Metabolite profiles of wild-type and SCAP-deficient mouse splenic B cells after LPS or anti-CD40 stimulation (1 to 163 of 326)

Splenic B cells from mice with a B cell–specific SCAP deletion (SCAP fl/fl CD19-Cre) or from CD19-Cre controls were analysed either freshly isolated or after 24 or 48 hours in culture with LPS (a TLR4 agonist) or an agonistic anti-CD40 antibody. SCAP escorts SREBP transcription factors from the ER to the Golgi for activation, so its loss blunts induction of cholesterol and fatty acid synthesis genes. Metabolites were measured by liquid chromatography–mass spectrometry.

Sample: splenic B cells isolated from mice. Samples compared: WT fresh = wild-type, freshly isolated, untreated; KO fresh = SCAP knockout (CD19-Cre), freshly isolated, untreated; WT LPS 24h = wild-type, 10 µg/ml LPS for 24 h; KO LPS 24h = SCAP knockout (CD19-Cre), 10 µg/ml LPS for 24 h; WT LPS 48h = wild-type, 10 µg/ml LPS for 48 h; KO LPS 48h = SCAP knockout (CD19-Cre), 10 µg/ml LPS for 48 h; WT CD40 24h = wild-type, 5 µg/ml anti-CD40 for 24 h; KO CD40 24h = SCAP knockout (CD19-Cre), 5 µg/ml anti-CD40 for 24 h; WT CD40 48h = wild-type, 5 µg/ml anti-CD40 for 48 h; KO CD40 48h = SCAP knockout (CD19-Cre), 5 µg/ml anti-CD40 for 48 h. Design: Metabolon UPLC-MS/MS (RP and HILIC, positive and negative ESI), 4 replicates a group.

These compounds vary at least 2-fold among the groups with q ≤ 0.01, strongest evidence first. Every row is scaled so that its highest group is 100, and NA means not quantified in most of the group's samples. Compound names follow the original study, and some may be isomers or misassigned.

| metabolite | WT fresh | KO fresh | WT LPS 24h | KO LPS 24h | WT LPS 48h | KO LPS 48h | WT CD40 24h | KO CD40 24h | WT CD40 48h | KO CD40 48h |
| --- | --- | --- | --- | --- | --- | --- | --- | --- | --- | --- |
| Orotic acid | <1 | <1 | 100 | 24 | 8 | <1 | 22 | 21 | 21 | 3 |
| Dihydroorotic acid | <1 | <1 | 100 | 5 | <1 | <1 | 9 | 7 | 4 | <1 |
| N-Carbamoylaspartic acid | <1 | <1 | 100 | 3 | <1 | <1 | 7 | 6 | 3 | <1 |
| Ascorbic acid | 91 | 100 | 15 | 8 | 2 | <1 | 18 | 5 | 4 | <1 |
| Phosphoethanolamine | 99 | 100 | 10 | 21 | <1 | 7 | 30 | 30 | 5 | 7 |
| 2'-Deoxyadenosine 3'-monophosphate | 100 | 95 | <1 | <1 | <1 | 3 | 20 | 11 | 7 | 27 |
| Threonic acid | 100 | 88 | 11 | 8 | 3 | 2 | 17 | 8 | 5 | 1 |
| LacCer 18:1;O2/16:0 | 2 | 2 | 6 | 30 | 3 | 100 | 2 | 9 | 2 | 33 |
| PC 18:2/20:4 (tentative) | 100 | 94 | 16 | 28 | 3 | 15 | 24 | 37 | 7 | 9 |
| Pyruvic acid | 4 | 3 | 76 | 52 | 56 | 32 | 100 | 91 | 75 | 56 |
| Valylglycine | 75 | 100 | <1 | <1 | <1 | <1 | 1 | 1 | 6 | <1 |
| Ergothioneine | 100 | 87 | 9 | 6 | 2 | <1 | 9 | 6 | 3 | <1 |
| CAR 2:0 | 100 | 60 | 8 | 9 | 4 | 4 | 15 | 12 | 7 | 4 |
| CAR 3:0 | 100 | 87 | 10 | 14 | 3 | 9 | 13 | 16 | 12 | 11 |
| Glyceric acid | 100 | 96 | 11 | 22 | 3 | 7 | 13 | 23 | 4 | 11 |
| Lactic acid | 5 | 2 | 54 | 26 | 100 | 24 | 29 | 44 | 59 | 42 |
| PE P-18:0/18:1 | 2 | 4 | 28 | 10 | 100 | 76 | 6 | 3 | 42 | 22 |
| N1-Acetylspermidine or N8-Acetylspermidine | 5 | 4 | 34 | 100 | 48 | 44 | 3 | 3 | 3 | 10 |
| PC 18:2/18:2 | 100 | 95 | 18 | 27 | 5 | 19 | 30 | 40 | 13 | 16 |
| Trigonelline | 99 | 100 | 4 | 7 | 3 | 3 | 4 | 4 | 4 | 3 |
| 2-O-Methylascorbic acid | 100 | 89 | 24 | 19 | 8 | 7 | 30 | 18 | 16 | 5 |
| 3-(4-Hydroxyphenyl)lactic acid | 7 | 7 | 17 | 18 | 15 | 21 | 100 | 89 | 73 | 69 |
| trans-4-Hydroxyproline | 9 | 8 | 86 | 95 | 44 | 100 | 77 | 84 | 66 | 79 |
| Phe-Gly | 100 | 91 | 7 | 6 | 8 | 6 | 12 | 7 | 19 | 4 |
| PC 18:0/20:4 | 100 | 84 | 20 | 27 | 7 | 34 | 26 | 30 | 10 | 19 |
| N,N,N-Trimethyl-alanylproline betaine | 100 | 87 | 17 | 19 | 7 | 3 | 25 | 19 | 21 | 6 |
| SM 32:1;O2 (tentative) | 9 | 8 | 68 | 49 | 64 | 64 | 84 | 64 | 100 | 56 |
| 5-(Galactosylhydroxy)lysine | 94 | 100 | 6 | 18 | 4 | 4 | 12 | 24 | 8 | 7 |
| 2-Oxoarginine (tentative) | 7 | 7 | 23 | 49 | 47 | 72 | 79 | 100 | 67 | 95 |
| LPE 18:1 | 4 | 5 | 98 | 55 | 53 | 60 | 39 | 26 | 100 | 36 |
| PE 18:2/20:4 (tentative) | 56 | 56 | 39 | 75 | 8 | 50 | 68 | 100 | 35 | 47 |
| 1-Methylnicotinamide | 100 | 81 | 6 | 6 | 5 | 5 | 6 | 6 | 6 | 6 |
| PC 18:0/18:1 | 12 | 11 | 39 | 20 | 100 | 51 | 22 | 15 | 51 | 39 |
| PE 16:0/16:0 (tentative) | 21 | 22 | 27 | 100 | 10 | 76 | 51 | 100 | 23 | 54 |
| CAR 4:0;OH | 100 | 46 | 26 | 14 | 7 | 11 | 23 | 23 | 12 | 15 |
| Glutamine | 20 | 16 | 52 | 56 | 6 | 17 | 100 | 78 | 73 | 46 |
| N-Acetyltaurine | 97 | 100 | 38 | 31 | 24 | 18 | 45 | 19 | 32 | 11 |
| S-Lactoylglutathione | 8 | 6 | 62 | 100 | 41 | 44 | 60 | 58 | 40 | 36 |
| Fructose | 2 | 4 | 100 | 72 | 63 | 65 | 46 | 61 | 33 | 40 |
| Phe-Ala | 72 | 100 | 5 | 4 | 9 | 4 | 4 | 5 | 14 | 4 |
| Taurine | 100 | 92 | 32 | 20 | 23 | 17 | 35 | 17 | 30 | 13 |
| Carnitine | 75 | 100 | 26 | 33 | 11 | 10 | 45 | 39 | 20 | 12 |
| 3-Ureidopropionic acid | 100 | 70 | 4 | 3 | 6 | 3 | 6 | 3 | 3 | 3 |
| Itaconic acid | 2 | 2 | 29 | 36 | 35 | 100 | 4 | 5 | 3 | 8 |
| Cer 18:0;O2/16:0 | 8 | 7 | 7 | 39 | 10 | 100 | 10 | 21 | 8 | 29 |
| PC 16:0/20:4 | 100 | 80 | 30 | 39 | 10 | 51 | 38 | 43 | 19 | 38 |
| Mannitol or Sorbitol | 10 | 10 | 85 | 90 | 43 | 44 | 97 | 89 | 100 | 62 |
| 3-Hydroxy-3-methylglutaric acid | 100 | 61 | 30 | 22 | 19 | 11 | 45 | 29 | 26 | 14 |
| Cer 18:2;O2/16:0 (tentative) | 7 | 6 | 43 | 34 | 36 | 100 | 33 | 24 | 41 | 36 |
| Deoxyguanosine | 100 | 82 | 6 | 6 | 11 | 15 | 44 | 25 | 16 | 41 |
| Putrescine | 16 | 9 | 74 | 35 | 16 | 12 | 100 | 43 | 57 | 11 |
| Phenylacetylglycine | 13 | 12 | 53 | 61 | 65 | 100 | 48 | 48 | 54 | 56 |
| PE 18:1/22:6 (tentative) | 76 | 78 | 51 | 75 | 14 | 62 | 99 | 100 | 51 | 56 |
| N-Monomethylarginine | 100 | 88 | 10 | 5 | 30 | 5 | 6 | 6 | 21 | 5 |
| PE P-16:0/18:1 (tentative) | 15 | 19 | 37 | 22 | 81 | 100 | 28 | 22 | 55 | 46 |
| ADMA or SDMA | 100 | 95 | 18 | 19 | 33 | 14 | 20 | 13 | 31 | 6 |
| 1-Ribosylimidazoleacetic acid (tentative) | 100 | 88 | 13 | 10 | 33 | 9 | 11 | 10 | 20 | 9 |
| Lyxonic acid | 100 | 91 | 25 | 15 | 5 | 2 | 28 | 7 | 11 | 2 |
| Creatine | 100 | 84 | 27 | 24 | 42 | 23 | 35 | 27 | 35 | 17 |
| CAR 4:0 | 100 | 73 | 67 | 35 | 10 | 10 | 25 | 15 | 13 | 4 |
| PC 18:1_18:1 | 10 | 10 | 42 | 16 | 78 | 53 | 39 | 20 | 100 | 51 |
| Cer 18:1;O2/18:0 (tentative) | 27 | 23 | 11 | 23 | 14 | 100 | 14 | 16 | 16 | 46 |
| Heme | 100 | 66 | 10 | 16 | 13 | 11 | 9 | 18 | 3 | 22 |
| Pyroglutamic acid | 18 | 16 | 98 | 80 | 69 | 71 | 76 | 82 | 100 | 91 |
| AICAR | 4 | 4 | 100 | 6 | 12 | 3 | 4 | 4 | 4 | 3 |
| Cer 18:1;O2/16:0 | 13 | 13 | 12 | 37 | 14 | 100 | 14 | 26 | 14 | 38 |
| Glucuronic acid | 71 | 59 | 54 | 16 | 34 | 13 | 82 | 29 | 100 | 15 |
| PE 18:0/18:1 | 17 | 20 | 54 | 45 | 73 | 100 | 41 | 41 | 80 | 88 |
| PE 16:0/18:1 | 18 | 19 | 64 | 55 | 61 | 100 | 61 | 59 | 97 | 88 |
| HexCer 42:3;O2 (tentative) | 100 | 89 | 39 | 92 | 16 | 66 | 59 | 97 | 51 | 58 |
| Cer 18:1;O2/14:0 or Cer 16:1;O2/16:0 (tentative) | 10 | 10 | 23 | 33 | 25 | 100 | 18 | 17 | 24 | 34 |
| Cysteine-glutathione disulfide | 100 | 92 | 32 | 53 | 11 | 61 | 41 | 60 | 26 | 59 |
| Tyrosylglycine | 100 | 89 | 8 | 8 | 7 | 8 | 8 | 9 | 8 | 8 |
| PS 16:0_18:1 | 16 | 17 | 49 | 23 | 87 | 51 | 42 | 25 | 100 | 28 |
| Cer 18:1;O2/17:0 (tentative) | 8 | 8 | 8 | 7 | 7 | 100 | 8 | 8 | 8 | 7 |
| gamma-Glutamylcysteine | 6 | 4 | 100 | 56 | 30 | 42 | 40 | 45 | 67 | 49 |
| PE 16:0_18:0 (tentative) | 17 | 23 | 40 | 100 | 21 | 90 | 47 | 76 | 26 | 65 |
| Sphinganine | 74 | 69 | 32 | 61 | 26 | 100 | 17 | 56 | 15 | 30 |
| LPC 18:1 | 17 | 12 | 100 | 49 | 78 | 62 | 41 | 29 | 75 | 36 |
| Guanine | 16 | 16 | 96 | 69 | 100 | 58 | 36 | 27 | 47 | 19 |
| Dephospho-CoA | 14 | 12 | 100 | 35 | 43 | 16 | 20 | 16 | 26 | 10 |
| Sphingosine | 100 | 88 | 53 | 21 | 18 | 59 | 22 | 20 | 19 | 24 |
| Gulonic acid (tentative) | 19 | 12 | 60 | 13 | 86 | 12 | 66 | 30 | 100 | 15 |
| N-Acetylglutamic acid | 26 | 17 | 100 | 57 | 100 | 55 | 58 | 50 | 80 | 40 |
| CAR 18:0 | 100 | 95 | 11 | 9 | 11 | 7 | 22 | 7 | 20 | 7 |
| PC 16:0/16:1 (tentative) | 21 | 21 | 63 | 39 | 63 | 91 | 60 | 40 | 100 | 85 |
| N6-Methyllysine | 76 | 100 | 19 | 13 | 21 | 9 | 18 | 14 | 13 | 7 |
| 2'-Deoxyinosine | 100 | 81 | 9 | 7 | 17 | 14 | 35 | 19 | 14 | 36 |
| N-Acetylglutamine | 23 | 17 | 50 | 39 | 53 | 31 | 90 | 75 | 100 | 60 |
| Homocysteine | 13 | 9 | 100 | 88 | 65 | 71 | 47 | 51 | 47 | 39 |
| LPE 16:0 | 12 | 11 | 100 | 59 | 44 | 56 | 34 | 34 | 61 | 44 |
| PC 14:0/16:0 | 25 | 22 | 50 | 60 | 38 | 63 | 77 | 69 | 96 | 100 |
| 5'-Methylthioadenosine | 20 | 20 | 62 | 100 | 40 | 38 | 43 | 45 | 32 | 23 |
| PE 16:0/22:6 (tentative) | 85 | 73 | 59 | 86 | 19 | 80 | 88 | 100 | 47 | 78 |
| Guanidoacetic acid | 100 | 70 | 35 | 24 | 89 | 62 | 33 | 15 | 32 | 17 |
| 5,6-Dihydrouridine | 100 | 85 | 28 | 17 | 25 | 7 | 8 | 8 | 23 | 7 |
| SM 34:2;O2 (tentative) | 24 | 19 | 77 | 43 | 70 | 77 | 90 | 57 | 100 | 50 |
| Spermidine | 22 | 20 | 100 | 65 | 63 | 19 | 45 | 27 | 54 | 18 |
| LPE P-18:1 (tentative) | 13 | 13 | 91 | 51 | 76 | 72 | 28 | 14 | 100 | 28 |
| N-Acetylaspartic acid | 100 | 77 | 28 | 32 | 19 | 26 | 38 | 34 | 23 | 20 |
| Glutathione disulfide | 100 | 97 | 45 | 48 | 21 | 44 | 60 | 48 | 40 | 42 |
| Deoxycarnitine | 100 | 89 | 34 | 30 | 26 | 24 | 48 | 36 | 37 | 20 |
| Orotidine | 56 | 56 | 100 | 76 | 51 | 25 | 55 | 44 | 43 | 17 |
| S-Adenosylmethionine | 21 | 19 | 66 | 100 | 42 | 40 | 44 | 48 | 34 | 22 |
| PC 18:0/22:6 | 100 | 75 | 50 | 60 | 18 | 90 | 53 | 54 | 24 | 55 |
| Pantothenic acid | 68 | 63 | 72 | 93 | 16 | 46 | 76 | 100 | 41 | 67 |
| PE 18:1/20:4 (tentative) | 46 | 51 | 58 | 80 | 20 | 83 | 97 | 100 | 68 | 76 |
| Leucylglycine | 71 | 100 | 11 | 12 | 13 | 16 | 14 | 13 | 30 | 7 |
| LPE P-16:0 (tentative) | 22 | 17 | 92 | 53 | 92 | 100 | 32 | 23 | 78 | 63 |
| PG 16:0_18:1 | 19 | 10 | 77 | 63 | 61 | 100 | 72 | 53 | 85 | 90 |
| SM 42:3;O2 (tentative) | 98 | 100 | 47 | 60 | 20 | 55 | 93 | 94 | 59 | 65 |
| N-Acetylmethionine | 100 | 97 | 26 | 22 | 28 | 20 | 31 | 24 | 48 | 16 |
| PE 18:1_18:1 | 5 | 5 | 33 | 17 | 47 | 34 | 33 | 11 | 100 | 12 |
| PC P-16:0/16:0 (tentative) | 12 | 8 | 63 | 54 | 53 | 100 | 41 | 11 | 52 | 27 |
| N-Acetylmethionine sulfoxide | 100 | 72 | 12 | 11 | 13 | 12 | 11 | 16 | 21 | 11 |
| HexCer 18:1;O2/16:0 | 23 | 22 | 56 | 100 | 46 | 88 | 41 | 70 | 83 | 42 |
| PE 18:0/20:4 | 83 | 80 | 55 | 80 | 22 | 89 | 83 | 100 | 54 | 81 |
| Glucose | 8 | 7 | 54 | 31 | 28 | 66 | 46 | 100 | 30 | 36 |
| Dihydroxyacetone phosphate | 13 | 12 | 55 | 100 | 29 | 53 | 59 | 56 | 35 | 42 |
| PE 18:0/22:6 (tentative) | 100 | 83 | 55 | 80 | 19 | 85 | 79 | 93 | 46 | 79 |
| DG 18:1_20:4 (tentative) | 4 | 4 | 4 | 36 | 3 | 3 | 4 | 100 | 51 | 15 |
| Phenol red | 10 | 10 | 34 | 31 | 37 | 100 | 37 | 68 | 39 | 52 |
| 2'-Deoxycytidine | 87 | 48 | 100 | 46 | 92 | 69 | 24 | 11 | 64 | 19 |
| UDP-glucuronic acid | 28 | 26 | 31 | 66 | 20 | 100 | 30 | 48 | 30 | 71 |
| PE 16:0/20:4 (tentative) | 54 | 55 | 66 | 88 | 24 | 98 | 84 | 100 | 66 | 96 |
| CAR 5:0 | 100 | 73 | 46 | 23 | 13 | 14 | 15 | 16 | 15 | 14 |
| PE 18:2/18:2 (tentative) | 61 | 60 | 36 | 56 | 12 | 47 | 73 | 100 | 48 | 69 |
| Cholesterol sulfate | 100 | 99 | 23 | 19 | 16 | 16 | 34 | 26 | 29 | 9 |
| PI 18:1/20:4 (tentative) | 31 | 34 | 43 | 75 | 19 | 100 | 81 | 100 | 58 | 76 |
| PC 16:1/18:2 (tentative) | 98 | 100 | 46 | 47 | 22 | 54 | 64 | 69 | 43 | 41 |
| PC 16:0/22:6 | 94 | 75 | 56 | 72 | 20 | 100 | 62 | 74 | 37 | 80 |
| SM 40:3;O2 (tentative) | 94 | 100 | 41 | 59 | 13 | 37 | 89 | 94 | 45 | 48 |
| Argininosuccinic acid | 9 | 9 | 73 | 74 | 57 | 81 | 72 | 100 | 83 | 95 |
| LPE 18:0 | 18 | 18 | 100 | 74 | 50 | 62 | 35 | 36 | 58 | 45 |
| PI 16:0/20:4 (tentative) | 32 | 33 | 29 | 62 | 14 | 100 | 26 | 45 | 24 | 83 |
| 4-Acetamidobenzoic acid | 17 | 15 | 79 | 60 | 32 | 34 | 100 | 84 | 29 | 28 |
| PC 16:0/16:0 | 67 | 67 | 48 | 87 | 24 | 97 | 75 | 100 | 57 | 82 |
| PE P-16:0/18:2 (tentative) | 32 | 32 | 27 | 27 | 60 | 100 | 30 | 29 | 52 | 59 |
| Alanine | 27 | 26 | 93 | 100 | 50 | 95 | 68 | 71 | 64 | 71 |
| PC 18:0/18:0 | 9 | 11 | 75 | 67 | 100 | 68 | 30 | 29 | 43 | 17 |
| PE 18:0/18:2 (tentative) | 58 | 63 | 46 | 60 | 19 | 87 | 61 | 80 | 46 | 100 |
| PC 18:1/18:2 (tentative) | 91 | 100 | 44 | 58 | 23 | 71 | 72 | 77 | 48 | 57 |
| Lysine | 100 | 82 | 22 | 25 | 24 | 29 | 31 | 30 | 29 | 25 |
| N,N,N-Trimethyl-5-aminovaleric acid | 100 | 82 | 19 | 20 | 5 | 7 | 24 | 22 | 9 | 7 |
| PS 18:0_18:1 | 27 | 25 | 52 | 28 | 100 | 66 | 36 | 29 | 96 | 43 |
| beta-Alanine | 25 | 23 | 61 | 31 | 100 | 38 | 60 | 32 | 98 | 34 |
| LPC 16:0 | 25 | 17 | 100 | 54 | 59 | 82 | 40 | 32 | 80 | 65 |
| LPE P-18:0 (tentative) | 25 | 20 | 76 | 42 | 100 | 53 | 19 | 11 | 62 | 28 |
| Serotonin | 95 | 100 | 7 | 12 | 2 | 7 | 7 | 14 | 3 | 5 |
| N-Acetylneuraminic acid | 16 | 13 | 100 | 30 | 46 | 35 | 25 | 19 | 29 | 12 |
| 1-Carboxyethylisoleucine | 17 | 17 | 17 | 16 | 100 | 16 | 17 | 18 | 17 | 16 |
| PE P-18:1/18:1 (tentative) | 23 | 23 | 35 | 25 | 79 | 100 | 23 | 20 | 64 | 43 |
| Serine | 100 | 97 | 38 | 66 | 19 | 58 | 45 | 45 | 37 | 37 |
| PS 18:0/20:4 | 100 | 99 | 46 | 43 | 24 | 55 | 64 | 48 | 48 | 34 |
| Ribose | 12 | 12 | 90 | 22 | 100 | 29 | 12 | 13 | 12 | 11 |
| N-Acetylserine | 31 | 19 | 55 | 29 | 100 | 51 | 47 | 33 | 64 | 35 |
| 3-Phosphoglyceric acid | 100 | 91 | 27 | 36 | 11 | 17 | 37 | 43 | 38 | 21 |
| Thymidine | 100 | 79 | 27 | 14 | 28 | 33 | 44 | 26 | 32 | 44 |
| N6-Succinyladenosine | 7 | 7 | 100 | 61 | 60 | 14 | 31 | 7 | 32 | 19 |
| Betaine | 100 | 94 | 53 | 39 | 27 | 34 | 43 | 37 | 29 | 24 |
| dCMP | 100 | 95 | 26 | 19 | 17 | 34 | 30 | 17 | 32 | 33 |
| Glycylleucine | 83 | 100 | 15 | 17 | 27 | 14 | 15 | 16 | 40 | 14 |
| Fumaric acid | 20 | 18 | 100 | 76 | 54 | 53 | 62 | 66 | 64 | 58 |

The de novo pyrimidine intermediates carbamoylaspartate, dihydroorotate and orotate all peak in wild-type cells after 24 hours of LPS, whereas lactosylceramide (d18:1/16:0) is highest in SCAP-deficient cells after 48 hours of LPS. Ascorbate, ergothioneine, short-chain acylcarnitines and several polyunsaturated phosphatidylcholines are highest in fresh cells and fall after stimulation. Fresh cells differ from stimulated ones not only by activation but also by time in culture medium, so part of that contrast reflects culture itself.